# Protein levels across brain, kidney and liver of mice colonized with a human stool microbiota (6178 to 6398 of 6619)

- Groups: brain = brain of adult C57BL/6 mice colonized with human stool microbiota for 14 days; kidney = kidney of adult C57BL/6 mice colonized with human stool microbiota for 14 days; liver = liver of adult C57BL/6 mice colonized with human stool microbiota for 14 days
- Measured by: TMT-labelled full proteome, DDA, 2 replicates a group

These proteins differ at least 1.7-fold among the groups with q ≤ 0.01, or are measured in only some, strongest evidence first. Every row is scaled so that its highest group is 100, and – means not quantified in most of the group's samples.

{"symbol": "Afg2a", "brain": 56, "kidney": 100, "liver": 98}
{"symbol": "Mtrf1l", "brain": 56, "kidney": 100, "liver": 85}
{"symbol": "Eif3b", "brain": 55, "kidney": 75, "liver": 100}
{"symbol": "Dis3", "brain": 56, "kidney": 100, "liver": 94}
{"symbol": "Usp14", "brain": 100, "kidney": 56, "liver": 93}
{"symbol": "Tm2d3", "brain": 55, "kidney": 75, "liver": 100}
{"symbol": "Lrrn4", "brain": 100, "kidney": 59, "liver": 55}
{"symbol": "Ddx56", "brain": 55, "kidney": 76, "liver": 100}
{"symbol": "Igkv4-58", "brain": 37, "kidney": 100, "liver": 95}
{"symbol": "Actn4", "brain": 55, "kidney": 100, "liver": 71}
{"symbol": "Vipas39", "brain": 100, "kidney": 64, "liver": 56}
{"symbol": "Tlr2", "brain": 55, "kidney": 76, "liver": 100}
{"symbol": "Tmem59", "brain": 56, "kidney": 86, "liver": 100}
{"symbol": "Gp1bb", "brain": 51, "kidney": 100, "liver": 94}
{"symbol": "Gusb", "brain": 51, "kidney": 100, "liver": 97}
{"symbol": "Strip1", "brain": 100, "kidney": 65, "liver": 56}
{"symbol": "Ap1ar", "brain": 100, "kidney": 68, "liver": 56}
{"symbol": "Tmem68", "brain": 100, "kidney": 68, "liver": 56}
{"symbol": "Nom1", "brain": 55, "kidney": 100, "liver": 88}
{"symbol": "Tmem223", "brain": 59, "kidney": 100, "liver": 56}
{"symbol": "Ranbp10", "brain": 60, "kidney": 54, "liver": 100}
{"symbol": "Eif6", "brain": 56, "kidney": 69, "liver": 100}
{"symbol": "Macir", "brain": 100, "kidney": 91, "liver": 56}
{"symbol": "Etv3", "brain": 100, "kidney": 56, "liver": 57}
{"symbol": "Topbp1", "brain": 100, "kidney": 76, "liver": 56}
{"symbol": "Tmem231", "brain": 100, "kidney": 77, "liver": 56}
{"symbol": "Glipr2", "brain": 100, "kidney": 61, "liver": 56}
{"symbol": "Kiaa0319l", "brain": 100, "kidney": 69, "liver": 55}
{"symbol": "Mrpl40", "brain": 56, "kidney": 87, "liver": 100}
{"symbol": "Nbeal1", "brain": 56, "kidney": 100, "liver": 83}
{"symbol": "Mlh1", "brain": 52, "kidney": 70, "liver": 100}
{"symbol": "Exoc7", "brain": 100, "kidney": 67, "liver": 56}
{"symbol": "Xpnpep1", "brain": 65, "kidney": 100, "liver": 56}
{"symbol": "Tubg1", "brain": 100, "kidney": 56, "liver": 64}
{"symbol": "Rapgef5", "brain": 100, "kidney": 53, "liver": 45}
{"symbol": "Ndufa10", "brain": 68, "kidney": 100, "liver": 56}
{"symbol": "Dnpep", "brain": 53, "kidney": 60, "liver": 100}
{"symbol": "Ssbp2", "brain": 100, "kidney": 56, "liver": 56}
{"symbol": "Apba3", "brain": 57, "kidney": 100, "liver": 97}
{"symbol": "Sh2d3c", "brain": 100, "kidney": 56, "liver": 95}
{"symbol": "Nt5c", "brain": 100, "kidney": 56, "liver": 63}
{"symbol": "Ipo5", "brain": 100, "kidney": 56, "liver": 61}
{"symbol": "Rap1b", "brain": 91, "kidney": 100, "liver": 56}
{"symbol": "Pnpla7", "brain": 57, "kidney": 98, "liver": 100}
{"symbol": "Aga", "brain": 43, "kidney": 100, "liver": 71}
{"symbol": "Pabpc1l", "brain": 56, "kidney": 69, "liver": 100}
{"symbol": "Pik3c2a", "brain": 56, "kidney": 100, "liver": 77}
{"symbol": "Unc45a", "brain": 56, "kidney": 100, "liver": 89}
{"symbol": "Erbb2", "brain": 85, "kidney": 100, "liver": 56}
{"symbol": "Lamc3", "brain": 54, "kidney": 100, "liver": 62}
{"symbol": "Sap30", "brain": 56, "kidney": 100, "liver": 77}
{"symbol": "Ankh", "brain": 100, "kidney": 52, "liver": 63}
{"symbol": "Herpud1", "brain": 47, "kidney": 65, "liver": 100}
{"symbol": "Chd3", "brain": 100, "kidney": 100, "liver": 57}
{"symbol": "Xrcc1", "brain": 55, "kidney": 100, "liver": 54}
{"symbol": "Ddx3y", "brain": 65, "kidney": 56, "liver": 100}
{"symbol": "Pex19", "brain": 56, "kidney": 79, "liver": 100}
{"symbol": "Arhgap29", "brain": 56, "kidney": 89, "liver": 100}
{"symbol": "Commd2", "brain": 56, "kidney": 87, "liver": 100}
{"symbol": "Cdh2", "brain": 100, "kidney": 56, "liver": 86}
{"symbol": "Cyp4a32", "brain": 51, "kidney": 54, "liver": 100}
{"symbol": "Mrps16", "brain": 56, "kidney": 100, "liver": 88}
{"symbol": "H1-3", "brain": 100, "kidney": 56, "liver": 62}
{"symbol": "Nhsl2", "brain": 100, "kidney": 96, "liver": 57}
{"symbol": "Hgfac", "brain": 56, "kidney": 73, "liver": 100}
{"symbol": "Ndufs6", "brain": 73, "kidney": 100, "liver": 56}
{"symbol": "Esam", "brain": 56, "kidney": 100, "liver": 76}
{"symbol": "Cibar1", "brain": 100, "kidney": 67, "liver": 56}
{"symbol": "Slc52a2", "brain": 50, "kidney": 100, "liver": 69}
{"symbol": "Hspa4", "brain": 100, "kidney": 56, "liver": 66}
{"symbol": "Dkc1", "brain": 56, "kidney": 75, "liver": 100}
{"symbol": "Mcc", "brain": 75, "kidney": 56, "liver": 100}
{"symbol": "Disp2", "brain": 100, "kidney": 56, "liver": 57}
{"symbol": "Pls3", "brain": 56, "kidney": 74, "liver": 100}
{"symbol": "Ginm1", "brain": 49, "kidney": 100, "liver": 91}
{"symbol": "Zbed3", "brain": 64, "kidney": 100, "liver": 52}
{"symbol": "Tmco3", "brain": 57, "kidney": 100, "liver": 60}
{"symbol": "Ncf2", "brain": 56, "kidney": 60, "liver": 100}
{"symbol": "Mettl18", "brain": 57, "kidney": 93, "liver": 100}
{"symbol": "Kbtbd2", "brain": 100, "kidney": 56, "liver": 62}
{"symbol": "Ccser1", "brain": 56, "kidney": 100, "liver": 83}
{"symbol": "Alg12", "brain": 56, "kidney": 76, "liver": 100}
{"symbol": "Eif3k", "brain": 55, "kidney": 75, "liver": 100}
{"symbol": "Nudt13", "brain": 56, "kidney": 100, "liver": 79}
{"symbol": "Tmem87a", "brain": 100, "kidney": 95, "liver": 57}
{"symbol": "Psmb1", "brain": 98, "kidney": 57, "liver": 100}
{"symbol": "Aldh3a1", "brain": 54, "kidney": 100, "liver": 52}
{"symbol": "Mcam", "brain": 100, "kidney": 89, "liver": 56}
{"symbol": "Rbp1", "brain": 83, "kidney": 56, "liver": 100}
{"symbol": "Utp14a", "brain": 56, "kidney": 77, "liver": 100}
{"symbol": "Sema4b", "brain": 73, "kidney": 100, "liver": 53}
{"symbol": "Timm29", "brain": 100, "kidney": 82, "liver": 56}
{"symbol": "Cpeb2", "brain": 100, "kidney": 56, "liver": 79}
{"symbol": "Cox17", "brain": 42, "kidney": 100, "liver": 51}
{"symbol": "Ptp4a1", "brain": 100, "kidney": 57, "liver": 58}
{"symbol": "Grpel2", "brain": 56, "kidney": 100, "liver": 90}
{"symbol": "Eef1g", "brain": 57, "kidney": 57, "liver": 100}
{"symbol": "Nfic", "brain": 53, "kidney": 76, "liver": 100}
{"symbol": "Timm8b", "brain": 51, "kidney": 100, "liver": 96}
{"symbol": "Glt1d1", "brain": 73, "kidney": 56, "liver": 100}
{"symbol": "Acvr1b", "brain": 100, "kidney": 56, "liver": 65}
{"symbol": "Anks3", "brain": 45, "kidney": 100, "liver": 69}
{"symbol": "Ndufaf1", "brain": 56, "kidney": 100, "liver": 76}
{"symbol": "Ccny", "brain": 100, "kidney": 64, "liver": 56}
{"symbol": "Fmc1", "brain": 57, "kidney": 100, "liver": 97}
{"symbol": "Gpr165", "brain": 100, "kidney": 56, "liver": 70}
{"symbol": "Ctbs", "brain": 44, "kidney": 100, "liver": 58}
{"symbol": "Gabarap", "brain": 56, "kidney": 54, "liver": 100}
{"symbol": "Hpse", "brain": 52, "kidney": 58, "liver": 100}
{"symbol": "Apip", "brain": 56, "kidney": 72, "liver": 100}
{"symbol": "Tmem165", "brain": 80, "kidney": 100, "liver": 55}
{"symbol": "Rufy1", "brain": 56, "kidney": 100, "liver": 74}
{"symbol": "Eps8l1", "brain": 46, "kidney": 100, "liver": 46}
{"symbol": "Dnaaf10", "brain": 56, "kidney": 83, "liver": 100}
{"symbol": "Hprt1", "brain": 100, "kidney": 56, "liver": 74}
{"symbol": "Sirt7", "brain": 56, "kidney": 100, "liver": 87}
{"symbol": "Pip5k1a", "brain": 100, "kidney": 63, "liver": 57}
{"symbol": "Tcaf2", "brain": 57, "kidney": 100, "liver": 58}
{"symbol": "Phf11", "brain": 56, "kidney": 100, "liver": 84}
{"symbol": "Ube2ql1", "brain": 100, "kidney": 57, "liver": 63}
{"symbol": "Sec16a", "brain": 56, "kidney": 81, "liver": 100}
{"symbol": "Kpnb1", "brain": 100, "kidney": 56, "liver": 71}
{"symbol": "Pcmtd1", "brain": 55, "kidney": 62, "liver": 100}
{"symbol": "Myo19", "brain": 58, "kidney": 100, "liver": 57}
{"symbol": "Castor1", "brain": 48, "kidney": 100, "liver": 74}
{"symbol": "Rbmxl1", "brain": 100, "kidney": 57, "liver": 60}
{"symbol": "Plpbp", "brain": 57, "kidney": 100, "liver": 94}
{"symbol": "Riok1", "brain": 56, "kidney": 76, "liver": 100}
{"symbol": "Dop1b", "brain": 76, "kidney": 56, "liver": 100}
{"symbol": "Mtnd4", "brain": 72, "kidney": 100, "liver": 56}
{"symbol": "Acat2", "brain": 53, "kidney": 63, "liver": 100}
{"symbol": "Morc2a", "brain": 100, "kidney": 74, "liver": 56}
{"symbol": "Irx2", "brain": 56, "kidney": 100, "liver": 71}
{"symbol": "Amigo2", "brain": 100, "kidney": 55, "liver": 57}
{"symbol": "Fgfr4", "brain": 57, "kidney": 100, "liver": 94}
{"symbol": "Tmpo", "brain": 57, "kidney": 93, "liver": 100}
{"symbol": "Atg9a", "brain": 100, "kidney": 57, "liver": 65}
{"symbol": "Pck2", "brain": 100, "kidney": 72, "liver": 51}
{"symbol": "Spart", "brain": 100, "kidney": 56, "liver": 84}
{"symbol": "Yipf1", "brain": 57, "kidney": 93, "liver": 100}
{"symbol": "Impdh2", "brain": 56, "kidney": 72, "liver": 100}
{"symbol": "Vezf1", "brain": 79, "kidney": 100, "liver": 56}
{"symbol": "Ppp1r12a", "brain": 100, "kidney": 91, "liver": 57}
{"symbol": "Nfkb2", "brain": 56, "kidney": 100, "liver": 84}
{"symbol": "Galnt4", "brain": 57, "kidney": 60, "liver": 100}
{"symbol": "Cops5", "brain": 100, "kidney": 56, "liver": 67}
{"symbol": "Rgmb", "brain": 100, "kidney": 57, "liver": 62}
{"symbol": "Pex2", "brain": 57, "kidney": 100, "liver": 58}
{"symbol": "Itpkc", "brain": 68, "kidney": 56, "liver": 100}
{"symbol": "Rprd1a", "brain": 100, "kidney": 86, "liver": 57}
{"symbol": "Anxa3", "brain": 61, "kidney": 100, "liver": 57}
{"symbol": "Pabpc4", "brain": 57, "kidney": 64, "liver": 100}
{"symbol": "Lmtk2", "brain": 96, "kidney": 100, "liver": 57}
{"symbol": "Srsf4", "brain": 100, "kidney": 73, "liver": 53}
{"symbol": "Cdk8", "brain": 57, "kidney": 100, "liver": 94}
{"symbol": "Swap70", "brain": 57, "kidney": 100, "liver": 88}
{"symbol": "Tmem201", "brain": 100, "kidney": 70, "liver": 56}
{"symbol": "Tpm3-rs7", "brain": 69, "kidney": 100, "liver": 56}
{"symbol": "Slx9", "brain": 48, "kidney": 61, "liver": 100}
{"symbol": "Npdc1", "brain": 100, "kidney": 45, "liver": 41}
{"symbol": "Arhgap5", "brain": 100, "kidney": 72, "liver": 56}
{"symbol": "Cmpk2", "brain": 79, "kidney": 100, "liver": 56}
{"symbol": "Dnm2", "brain": 57, "kidney": 100, "liver": 83}
{"symbol": "Psmd14", "brain": 57, "kidney": 64, "liver": 100}
{"symbol": "Ctdsp1", "brain": 57, "kidney": 95, "liver": 100}
{"symbol": "Gimap9", "brain": 57, "kidney": 100, "liver": 89}
{"symbol": "Miga2", "brain": 76, "kidney": 56, "liver": 100}
{"symbol": "Cebpb", "brain": 57, "kidney": 65, "liver": 100}
{"symbol": "Txnrd1", "brain": 57, "kidney": 100, "liver": 95}
{"symbol": "Carhsp1", "brain": 58, "kidney": 57, "liver": 100}
{"symbol": "Cbx6", "brain": 100, "kidney": 57, "liver": 66}
{"symbol": "Pon2", "brain": 57, "kidney": 63, "liver": 100}
{"symbol": "Ccdc127", "brain": 100, "kidney": 58, "liver": 55}
{"symbol": "Slc25a37", "brain": 57, "kidney": 99, "liver": 100}
{"symbol": "Q9D8L0", "brain": 55, "kidney": 100, "liver": 76}
{"symbol": "Ndufa12", "brain": 78, "kidney": 100, "liver": 56}
{"symbol": "Polg2", "brain": 57, "kidney": 100, "liver": 87}
{"symbol": "Hyal2", "brain": 47, "kidney": 100, "liver": 96}
{"symbol": "Gpx4", "brain": 57, "kidney": 100, "liver": 68}
{"symbol": "Phf14", "brain": 100, "kidney": 73, "liver": 56}
{"symbol": "Rfc4", "brain": 57, "kidney": 100, "liver": 98}
{"symbol": "Wdfy1", "brain": 100, "kidney": 69, "liver": 57}
{"symbol": "Ppp1cb", "brain": 100, "kidney": 63, "liver": 57}
{"symbol": "Rgs18", "brain": 57, "kidney": 96, "liver": 100}
{"symbol": "Eif3f", "brain": 57, "kidney": 73, "liver": 100}
{"symbol": "Obsl1", "brain": 100, "kidney": 57, "liver": 64}
{"symbol": "Tm9sf3", "brain": 57, "kidney": 100, "liver": 80}
{"symbol": "Trim13", "brain": 100, "kidney": 76, "liver": 56}
{"symbol": "Mt-Cyb", "brain": 66, "kidney": 100, "liver": 57}
{"symbol": "Fgf1", "brain": 100, "kidney": 93, "liver": 57}
{"symbol": "Tspoap1", "brain": 100, "kidney": 54, "liver": 56}
{"symbol": "Epn1", "brain": 100, "kidney": 58, "liver": 58}
{"symbol": "Nckap1l", "brain": 100, "kidney": 57, "liver": 70}
{"symbol": "Uba2", "brain": 100, "kidney": 75, "liver": 57}
{"symbol": "Mpeg1", "brain": 61, "kidney": 52, "liver": 100}
{"symbol": "Psma4", "brain": 57, "kidney": 59, "liver": 100}
{"symbol": "Ptp4a2", "brain": 100, "kidney": 64, "liver": 57}
{"symbol": "Auh", "brain": 94, "kidney": 100, "liver": 57}
{"symbol": "Pdcd10", "brain": 100, "kidney": 97, "liver": 57}
{"symbol": "Cope", "brain": 57, "kidney": 78, "liver": 100}
{"symbol": "Mrps12", "brain": 51, "kidney": 100, "liver": 92}
{"symbol": "Uqcc2", "brain": 100, "kidney": 81, "liver": 57}
{"symbol": "Kcnk2", "brain": 100, "kidney": 54, "liver": 52}
{"symbol": "Clk1", "brain": 57, "kidney": 93, "liver": 100}
{"symbol": "Rnft2", "brain": 100, "kidney": 59, "liver": 47}
{"symbol": "Xpa", "brain": 53, "kidney": 74, "liver": 100}
{"symbol": "Ctnna1", "brain": 57, "kidney": 100, "liver": 89}
{"symbol": "Arhgdia", "brain": 100, "kidney": 92, "liver": 57}
{"symbol": "Psmd9", "brain": 57, "kidney": 64, "liver": 100}
{"symbol": "Smco3", "brain": 100, "kidney": 60, "liver": 50}
{"symbol": "Ppp1r21", "brain": 100, "kidney": 96, "liver": 57}
{"symbol": "Mrps25", "brain": 57, "kidney": 100, "liver": 88}
{"symbol": "Pdcl3", "brain": 57, "kidney": 100, "liver": 78}
{"symbol": "Tsc22d4", "brain": 100, "kidney": 78, "liver": 57}
{"symbol": "Lyrm7", "brain": 100, "kidney": 79, "liver": 57}
{"symbol": "Gna12", "brain": 100, "kidney": 66, "liver": 57}
{"symbol": "Lclat1", "brain": 57, "kidney": 100, "liver": 91}
{"symbol": "Ndufv1", "brain": 66, "kidney": 100, "liver": 57}
{"symbol": "Got2", "brain": 75, "kidney": 57, "liver": 100}
{"symbol": "Tomm20", "brain": 96, "kidney": 100, "liver": 58}
{"symbol": "Pik3c2b", "brain": 100, "kidney": 55, "liver": 58}